== Polar metabolites in mouse bronchoalveolar lavage fluid over four weeks after bleomycin lung injury (RP positive mode) ==

Male C57BL/6 mice received intratracheal bleomycin, a DNA-damaging antibiotic that injures the alveolar epithelium and triggers inflammation and then fibrosis, or saline as a control. Bronchoalveolar lavage fluid, the saline washed out of the airspaces, was collected 1, 2 or 4 weeks later, cleared of cells and profiled by untargeted LC-MS. The fibrotic phase of this model is usually established by 2 to 3 weeks.

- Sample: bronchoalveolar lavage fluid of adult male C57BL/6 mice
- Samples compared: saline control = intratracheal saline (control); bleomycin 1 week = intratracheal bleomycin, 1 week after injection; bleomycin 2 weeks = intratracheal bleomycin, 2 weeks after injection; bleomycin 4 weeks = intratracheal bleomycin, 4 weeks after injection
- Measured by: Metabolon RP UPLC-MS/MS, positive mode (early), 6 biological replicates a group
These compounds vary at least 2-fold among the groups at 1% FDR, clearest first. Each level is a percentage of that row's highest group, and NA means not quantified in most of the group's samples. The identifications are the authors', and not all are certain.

- 1-Methylhistidine: saline control = 5, bleomycin 1 week = 100, bleomycin 2 weeks = 61, bleomycin 4 weeks = 14
- ADMA or SDMA: saline control = 10, bleomycin 1 week = 100, bleomycin 2 weeks = 80, bleomycin 4 weeks = 29
- Tryptophan: saline control = 12, bleomycin 1 week = 100, bleomycin 2 weeks = 73, bleomycin 4 weeks = 14
- Asparagine: saline control = 18, bleomycin 1 week = 100, bleomycin 2 weeks = 90, bleomycin 4 weeks = 36
- Deoxycytidine: saline control = 15, bleomycin 1 week = 100, bleomycin 2 weeks = 61, bleomycin 4 weeks = 32
- Glutamine: saline control = 19, bleomycin 1 week = 100, bleomycin 2 weeks = 71, bleomycin 4 weeks = 30
- Fructosyllysine: saline control = 17, bleomycin 1 week = 100, bleomycin 2 weeks = 98, bleomycin 4 weeks = 37
- N6,N6,N6-Trimethyllysine: saline control = 18, bleomycin 1 week = 100, bleomycin 2 weeks = 82, bleomycin 4 weeks = 27
- Cystine: saline control = 7, bleomycin 1 week = 100, bleomycin 2 weeks = 72, bleomycin 4 weeks = 28
- Tyrosine: saline control = 20, bleomycin 1 week = 100, bleomycin 2 weeks = 73, bleomycin 4 weeks = 22
- AMP: saline control = 100, bleomycin 1 week = 3, bleomycin 2 weeks = 4, bleomycin 4 weeks = 6
- N-Acetylglycine: saline control = 16, bleomycin 1 week = 100, bleomycin 2 weeks = 41, bleomycin 4 weeks = 22
- Nicotinamide N-oxide: saline control = 14, bleomycin 1 week = 100, bleomycin 2 weeks = 42, bleomycin 4 weeks = 34
- Ergothioneine: saline control = 24, bleomycin 1 week = 100, bleomycin 2 weeks = 80, bleomycin 4 weeks = 18
- Trimethylamine N-oxide: saline control = 100, bleomycin 1 week = 44, bleomycin 2 weeks = 61, bleomycin 4 weeks = 53
- Spermidine: saline control = 100, bleomycin 1 week = 86, bleomycin 2 weeks = 65, bleomycin 4 weeks = 39

Many amino acids, including tryptophan, tyrosine, asparagine and glutamine, and 1-methylhistidine peak one week after bleomycin and then decline toward control levels by four weeks. This fits the early inflammatory phase, when a leaky alveolar-capillary barrier lets plasma solutes and infiltrating cells add to the lavage. Lavage dilution is not standardised, so levels reflect airspace content as well as local metabolism.